Title: Protein levels across brain, ovary and testis of the cichlid Astatotilapia calliptera (rows 1–198 of 1988)

Astatotilapia calliptera is a Lake Malawi cichlid fish used here to study how transposable elements are silenced in the germline, notably by the Piwi-interacting RNA (piRNA) pathway. Brains from adult females and males, ovaries and testes were dissected from aquarium-raised fish, homogenised in detergent buffer and profiled by label-free proteomics. Cichlid eggs carry a large yolk fraction, which dominates ovary extracts.

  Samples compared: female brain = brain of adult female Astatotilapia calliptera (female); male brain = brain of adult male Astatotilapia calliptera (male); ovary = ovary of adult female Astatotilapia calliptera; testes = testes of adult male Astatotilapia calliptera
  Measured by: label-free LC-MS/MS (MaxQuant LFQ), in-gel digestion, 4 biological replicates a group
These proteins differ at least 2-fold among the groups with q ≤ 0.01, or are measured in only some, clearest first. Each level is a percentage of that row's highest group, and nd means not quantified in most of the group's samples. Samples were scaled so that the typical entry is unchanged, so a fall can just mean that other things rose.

id	protein id	description	female brain	male brain	ovary	testes
flj13639	ENSACLP00000020903.1		100	51	<1	<1
ENSACLP00000002738.1	ENSACLP00000002738.1	vitellogenin-like	<1	<1	100	<1
zgc:65851	ENSACLP00000004199.1	low molecular weight neuron	100	82	<1	<1
map1ab	ENSACLP00000035300.1	microtubule-associated protei	100	75	<1	<1
gfap	ENSACLP00000036720.1	glial fibrillary acidic protein	100	95	<1	<1
ENSACLP00000032915.1	ENSACLP00000032915.1	myelin basic protein-like	100	95	<1	<1
ENSACLP00000002659.1	ENSACLP00000002659.1	vitellogenin-2-like	<1	<1	100	<1
ENSACLP00000006365.1	ENSACLP00000006365.1	fascin-like	94	100	nd	<1
cbr1	ENSACLP00000000044.1	carbonyl reductase	<1	<1	nd	100
ipo4	ENSACLP00000029182.1	importin 4	<1	<1	<1	100
nefma	ENSACLP00000034613.1	neurofilament, medium polypept	100	22	nd	<1
slc1a2b	ENSACLP00000001071.1	solute carrier family 1 memb	100	95	nd	<1
ENSACLP00000017313.1	ENSACLP00000017313.1	ependymin-1-like	100	81	<1	<1
ATP6V1B2	ENSACLP00000016803.1	V-type proton ATPase subuni	70	100	nd	<1
mpz	ENSACLP00000005868.1	myelin protein zero	87	100	<1	<1
ENSACLP00000016592.1	ENSACLP00000016592.1	hexokinase-1-like	85	100	nd	<1
gstt1a	ENSACLP00000000195.1	glutathione S-transferase th	<1	<1	3	100
add2	ENSACLP00000004249.1	beta-adducin-like	100	67	nd	<1
ENSACLP00000038338.1	ENSACLP00000038338.1		100	59	nd	<1
cd9b	ENSACLP00000013300.1	CD9 antigen-like	100	93	7	<1
sncb	ENSACLP00000003316.1	synuclein beta	100	74	nd	<1
ENSACLP00000030669.1	ENSACLP00000030669.1	sodium/potassium-transporting ATPase subunit alpha	92	100	nd	<1
cnn1b	ENSACLP00000003486.1	calponin 1	<1	<1	60	100
calb2a	ENSACLP00000032212.1	calretinin-like	100	93	nd	<1
abat	ENSACLP00000003829.1	4-aminobutyrate aminotransferas	88	100	<1	7
tdrd1	ENSACLP00000020738.1	tudor domain containing 1	<1	<1	nd	100
VDAC3	ENSACLP00000035538.1	voltage-dependent anion-selecti	86	100	<1	3
hsd3b1	ENSACLP00000025375.1	3 beta-hydroxysteroid dehydroge	<1	<1	2	100
cyfip2	ENSACLP00000000823.1	cytoplasmic FMR1 interacting	83	100	nd	<1
ca2	ENSACLP00000011076.1	carbonic anhydrase II	95	100	7	<1
stx1b	ENSACLP00000023456.1	syntaxin-1B	100	71	nd	<1
ckbb	ENSACLP00000024134.1	creatine kinase, brain b	100	78	2	<1
NAPB	ENSACLP00000040204.1	beta-soluble NSF attachment pro	100	89	nd	<1
si:dkeyp-77h1.4	ENSACLP00000037912.1	uncharacterized LOC1	100	73	nd	<1
ENSACLP00000037885.1	ENSACLP00000037885.1	uncharacterized oxidoreductase YjmC-like	nd	<1	nd	100
syn2b	ENSACLP00000024601.1	synapsin II	98	100	nd	<1
si:dkey-33c12.3	ENSACLP00000020751.1	neurofilament light p	100	69	nd	<1
gphnb	ENSACLP00000036485.1	gephyrin	30	100	nd	<1
DPYSL2	ENSACLP00000015844.1	dihydropyrimidinase-related p	78	100	4	1
ENSACLP00000029413.1	ENSACLP00000029413.1		nd	<1	<1	100
decr2	ENSACLP00000016861.1	2,4-dienoyl-CoA reductase 2	<1	<1	100	5
pgrmc1	ENSACLP00000023496.1	progesterone receptor membran	2	2	7	100
SYP	ENSACLP00000019491.1	synaptophysin	82	100	nd	<1
gdi1	ENSACLP00000025406.1	rab GDP dissociation inhibitor a	98	100	2	<1
sult1st6	ENSACLP00000014747.1	sulfotransferase 1C1-like	<1	1	nd	100
nsfa	ENSACLP00000010434.1	vesicle-fusing ATPase	100	76	nd	<1
gnao1b	ENSACLP00000006600.1	guanine nucleotide-binding pro	96	100	nd	1
tpi1a	ENSACLP00000022837.1	triosephosphate isomerase	100	81	2	<1
si:ch211-251b21.1	ENSACLP00000001443.1	glutamate recepto	66	100	<1	nd
ENSACLP00000036668.1	ENSACLP00000036668.1	cholesterol 24-hydroxylase-like	nd	<1	nd	100
basp1	ENSACLP00000035468.1	brain abundant membrane attache	100	42	8	<1
bsnb	ENSACLP00000028582.1	protein bassoon-like	49	100	20	<1
cd59	ENSACLP00000005686.1	CD59 glycoprotein-like	100	95	<1	nd
dnm1l	ENSACLP00000004522.1	dynamin 1-like	88	100	nd	<1
tagln	ENSACLP00000016526.1	transgelin	<1	1	100	44
ATP1A1	ENSACLP00000034921.1	ATPase Na+/K+ transporting su	100	78	2	2
ywhag2	ENSACLP00000005394.1	14-3-3 protein gamma-B	89	100	3	1
SLC12A2	ENSACLP00000037170.1	solute carrier family 12 mem	100	86	nd	1
rufy3	ENSACLP00000005553.1	RUN and FYVE domain containin	100	88	nd	1
pleca	ENSACLP00000001273.1	plectin a	100	78	3	2
cyp11a2	ENSACLP00000024882.1	cholesterol side-chain cleava	<1	nd	<1	100
acbd7	ENSACLP00000024957.1	acyl-CoA-binding protein homol	100	48	nd	<1
inab	ENSACLP00000027286.1	internexin neuronal intermediate	91	100	<1	1
srprb	ENSACLP00000024616.1	SRP receptor subunit beta	<1	<1	nd	100
madd	ENSACLP00000017764.1	MAP-kinase activating death domai	71	100	nd	1
ENSACLP00000033255.1	ENSACLP00000033255.1	elongation factor 1-alpha	100	100	nd	1
viml	ENSACLP00000019848.1	vimentin	100	78	17	<1
rtn1b	ENSACLP00000030444.1	reticulon 1	90	100	2	6
dpysl5b	ENSACLP00000040685.1	dihydropyrimidinase-related	81	100	<1	nd
ENSACLP00000021035.1	ENSACLP00000021035.1		81	100	nd	<1
pdxka	ENSACLP00000031523.1	pyridoxal kinase-like	100	90	3	5
MARCKS	ENSACLP00000028335.1	myristoylated alanine rich pr	100	38	2	<1
synj1	ENSACLP00000003359.1	synaptojanin 1	100	92	nd	<1
sptbn2	ENSACLP00000023464.1	spectrin beta chain, non-ery	93	100	1	22
ENSACLP00000011926.1	ENSACLP00000011926.1	rho GTPase-activating protein 1-like	79	100	2	8
gng7	ENSACLP00000013750.1	guanine nucleotide-binding prot	100	71	nd	2
slc44a2	ENSACLP00000022844.1	solute carrier family 44 member	94	100	nd	1
si:ch211-137a8.4	ENSACLP00000018471.1		100	60	2	<1
negr1	ENSACLP00000001510.1	neuronal growth regulator 1	83	100	nd	3
pgm5	ENSACLP00000022957.1	phosphoglucomutase-like protein	<1	<1	90	100
wdr11	ENSACLP00000032284.1	WD repeat domain 11	81	100	nd	2
NEFL	ENSACLP00000034566.1	neurofilament light	100	60	<1	nd
tdrd6	ENSACLP00000011270.1	tudor domain-containing prote	<1	nd	<1	100
porb	ENSACLP00000010539.1	NADPH--cytochrome P450 reductas	2	2	7	100
flot1a	ENSACLP00000030270.1	flotillin-1	72	93	2	100
cav1	ENSACLP00000018456.1	caveolin 1	<1	nd	100	20
ENSACLP00000037651.1	ENSACLP00000037651.1	LIM and SH3 domain protein 1-like	1	1	100	43
cox6b1	ENSACLP00000019035.1	cytochrome c oxidase subunit 6	100	50	7	2
pea15	ENSACLP00000000092.1	proliferation and apoptosis ad	100	80	12	1
atp6ap1a	ENSACLP00000014751.1	ATPase H+ transporting acces	100	95	6	4
dnajc5ab	ENSACLP00000012909.1	DnaJ (Hsp40) homolog, subfamily	100	97	4	5
ppp6r2b	ENSACLP00000035245.1	protein phosphatase 6 regula	84	100	nd	2
mtrex	ENSACLP00000002989.1	Mtr4 exosome RNA helicase	2	2	2	100
dlg3	ENSACLP00000028242.1	discs, large homolog 3 (Drosoph	90	100	3	1
ENSACLP00000016412.1	ENSACLP00000016412.1		4	4	84	100
atp6v1e1b	ENSACLP00000030136.1	ATPase H+ transporting V1	98	100	8	4
si:ch211-113g11.6	ENSACLP00000006119.1	semaphorin-7A-lik	57	100	1	nd
sfxn3	ENSACLP00000016873.1	sideroflexin-1-like	94	100	3	12
fabp11a	ENSACLP00000022820.1	fatty acid-binding protein,	2	2	100	20
hspa12a	ENSACLP00000008731.1	heat shock protein family A	100	90	nd	1
pld7	ENSACLP00000032367.1	phospholipase D3-like	nd	1	5	100
zgc:152904	ENSACLP00000036194.1	neural cell adhesion mole	46	100	nd	1
tbc1d24	ENSACLP00000015376.1	TBC1 domain family, member 24	77	100	2	2
ephx5	ENSACLP00000037360.1	epoxide hydrolase 5	4	5	8	100
ATP6V1A	ENSACLP00000039710.1	ATPase H+ transporting V1 sub	93	100	9	5
zgc:175088	ENSACLP00000036452.1	F-box only protein 2-like	95	100	13	1
ABHD5	ENSACLP00000011450.1	abhydrolase domain containing 5	2	nd	100	2
ehd3	ENSACLP00000011066.1	EH domain-containing protein 3	100	89	nd	4
lgalslb	ENSACLP00000039108.1	lectin, galactoside-binding	94	100	12	4
ywhag1	ENSACLP00000007855.1	14-3-3 protein gamma-1	100	79	4	8
ENSACLP00000030683.1	ENSACLP00000030683.1	thy-1 membrane glycoprotein-like	100	82	6	3
ENSACLP00000002089.1	ENSACLP00000002089.1	treacle protein-like	62	100	3	22
huwe1	ENSACLP00000006726.1	HECT, UBA and WWE domain conta	40	46	4	100
dctn1b	ENSACLP00000040036.1	dynactin 1b	100	99	nd	2
FDX1	ENSACLP00000040393.1	ferredoxin 1	3	2	nd	100
dnah5l	ENSACLP00000015988.1	dynein axonemal heavy chain 8	1	1	2	100
ugt1a1	ENSACLP00000032492.1	UDP glucuronosyltransferase 1	3	3	nd	100
lamc1	ENSACLP00000033091.1	laminin, gamma 1	2	1	100	17
ncam1b	ENSACLP00000011887.1	neural cell adhesion molecul	100	86	3	10
dpysl2b	ENSACLP00000039902.1	dihydropyrimidinase-related	88	100	11	3
gusb	ENSACLP00000009634.1	beta-glucuronidase-like	<1	2	17	100
slc4a4a	ENSACLP00000005886.1	solute carrier family 4 memb	100	36	nd	2
pfas	ENSACLP00000016813.1	phosphoribosylformylglycinamidin	2	6	32	100
xrcc6	ENSACLP00000027424.1	X-ray repair cross complementi	4	3	13	100
idh2	ENSACLP00000030801.1	isocitrate dehydrogenase	100	97	2	16
papss2a	ENSACLP00000022829.1	bifunctional 3-phosphoadeno	1	1	<1	100
ENSACLP00000035272.1	ENSACLP00000035272.1		1	1	84	100
anxa2a	ENSACLP00000027570.1	annexin A2-A-like	<1	4	100	6
pitpnab	ENSACLP00000033205.1	phosphatidylinositol transf	100	96	nd	5
NUP54	ENSACLP00000003851.1	nucleoporin 54	4	3	nd	100
cyb5b	ENSACLP00000002657.1	cytochrome b5-like	3	4	nd	100
xrcc5	ENSACLP00000023993.1	X-ray repair cross complement	3	3	18	100
sec23b	ENSACLP00000025944.1	protein transport protein Sec23	nd	3	22	100
ENSACLP00000024198.1	ENSACLP00000024198.1	leukocyte cell-derived chemotaxin-2-like	1	<1	100	<1
hebp2	ENSACLP00000023349.1	heme-binding protein 2-like	100	73	7	4
mpi	ENSACLP00000035379.1	mannose phosphate isomerase	87	100	5	14
lypla1	ENSACLP00000004080.1	lysophospholipase 1	3	4	nd	100
ugdh	ENSACLP00000022913.1	UDP-glucose 6-dehydrogenase	5	7	67	100
fabp11b	ENSACLP00000008326.1	myelin P2 protein-like	nd	nd	100	3
mindy3	ENSACLP00000009383.1	MINDY lysine 48 deubiquitina	6	2	nd	100
pip4k2aa	ENSACLP00000032442.1	phosphatidylinositol-5-phosp	89	100	5	11
lum	ENSACLP00000033184.1	lumican	2	3	100	49
ENSACLP00000019732.1	ENSACLP00000019732.1	acyl-CoA synthetase long chain family member 6	90	100	nd	4
ddx6	ENSACLP00000032748.1	DEAD-box helicase 6	3	4	32	100
vcla	ENSACLP00000009083.1	vinculin a	1	2	100	93
ndrg2	ENSACLP00000001391.1	NDRG family member 2	78	100	3	11
acsf2	ENSACLP00000034655.1	acyl-CoA synthetase family member	nd	<1	2	100
cyp17a1	ENSACLP00000007200.1	steroid 17-alpha-hydroxylase	nd	nd	2	100
s100a10b	ENSACLP00000028184.1	protein S100-P-like	3	2	100	18
ENSACLP00000025880.1	ENSACLP00000025880.1	glutamine rich 2	2	3	nd	100
atp6v1h	ENSACLP00000019772.1	ATPase H+ transporting V1 s	100	95	4	7
pacs2	ENSACLP00000040350.1	phosphofurin acidic cluster so	100	94	nd	3
atp6v1d	ENSACLP00000036263.1	ATPase H+ transporting V1 su	100	98	8	7
slc25a46	ENSACLP00000010196.1	solute carrier family 25 mem	72	100	nd	6
gdpd1	ENSACLP00000010454.1	glycerophosphodiester phospho	5	4	nd	100
tdrd9	ENSACLP00000030882.1	tudor domain containing 9	2	nd	nd	100
PFKP	ENSACLP00000001283.1	phosphofructokinase, platelet b	66	100	nd	3
ENSACLP00000010226.1	ENSACLP00000010226.1		100	100	nd	3
stxbp6	ENSACLP00000018207.1	syntaxin binding protein 6	92	100	5	3
cavin1b	ENSACLP00000000803.1	caveolae-associated protein	3	2	100	48
thnsl2	ENSACLP00000009991.1	threonine synthase-like 2	nd	2	nd	100
tubb2	ENSACLP00000031865.1	tubulin beta-2A chain-like	92	100	6	19
RANBP2	ENSACLP00000030295.1	E3 SUMO-protein ligase RanBP2	3	3	nd	100
ENSACLP00000037839.1	ENSACLP00000037839.1	mannose-binding protein C-like	5	11	100	18
ndufa7	ENSACLP00000036572.1	NADH:ubiquinone oxidoreductas	100	99	5	44
pnp5a	ENSACLP00000022151.1	purine nucleoside phosphorylas	nd	nd	2	100
nup160	ENSACLP00000031034.1	nucleoporin 160	3	5	nd	100
pdia4	ENSACLP00000033167.1	protein disulfide isomerase fam	9	8	100	79
akap12b	ENSACLP00000028276.1	A kinase (PRKA) anchor prote	100	74	8	5
PLBD2	ENSACLP00000002073.1	phospholipase B domain contain	3	2	14	100
hapln1a	ENSACLP00000007358.1	hyaluronan and proteoglycan	100	49	nd	1
npc2	ENSACLP00000035355.1	Niemann-Pick disease, type C2	5	4	100	16
acat2	ENSACLP00000030877.1	acetyl-CoA acetyltransferase 2	80	100	5	32
serping1	ENSACLP00000025462.1	plasma protease C1 inhibitor	3	6	100	6
acsl2	ENSACLP00000012034.1	long-chain-fatty-acid--CoA li	100	99	30	3
sycp3	ENSACLP00000033533.1	synaptonemal complex protein 3	2	2	nd	100
tubgcp2	ENSACLP00000034032.1	tubulin gamma complex associat	5	4	nd	100
tnr	ENSACLP00000039442.1	tenascin R	100	95	nd	3
si:dkey-276j7.1	ENSACLP00000022054.1	uncharacterized pro	100	94	nd	8
atp6v1c1a	ENSACLP00000025706.1	V-type proton ATPase subun	100	99	8	3
prnpb	ENSACLP00000026098.1	calcium-binding protein P-like	48	100	nd	2
cnrip1a	ENSACLP00000003963.1	CB1 cannabinoid receptor-interac	89	100	nd	4
nup85	ENSACLP00000041573.1	nucleoporin 85	6	4	nd	100
fdxr	ENSACLP00000031999.1	ferredoxin reductase	4	5	nd	100
camk2g2	ENSACLP00000037040.1	calcium/calmodulin-dependen	95	100	nd	4
fasn	ENSACLP00000037597.1	fatty acid synthase	87	100	3	31
scrn2	ENSACLP00000013685.1	secernin 2	94	100	nd	7
prss16	ENSACLP00000021006.1	putative serine protease K12	nd	3	100	58
ENSACLP00000015476.1	ENSACLP00000015476.1	phosphoglycerate mutase 1-like	100	97	3	8
cul2	ENSACLP00000017637.1	cullin 2	3	4	nd	100
flna	ENSACLP00000000615.1	filamin A, alpha (actin bindin	7	7	100	60
dut	ENSACLP00000025459.1	deoxyuridine triphosphatase	7	4	nd	100
cacna2d2a	ENSACLP00000020912.1	calcium voltage-gated chan	80	100	5	15
ndufs3	ENSACLP00000012799.1	NADH:ubiquinone oxidoreductase c	100	83	5	24
ap3m2	ENSACLP00000004950.1	adaptor related protein complex	86	100	nd	7
kcnab2b	ENSACLP00000024026.1	potassium voltage-gated chann	100	67	30	6
serpinc1	ENSACLP00000031331.1	serpin family C member 1	4	9	100	66
pls3	ENSACLP00000016100.1	plastin-3-like	7	5	100	42

Glial and neuronal proteins such as glial fibrillary acidic protein, myelin basic protein-like, myelin protein zero and medium neurofilament peak in brain of both sexes. Vitellogenin-like yolk precursors peak in ovary. The piRNA pathway factor tudor domain containing 1 and the steroidogenic enzyme 3-beta-hydroxysteroid dehydrogenase peak in testis. Abundant yolk proteins reduce the number of proteins detected in ovary, so many proteins are not detected there.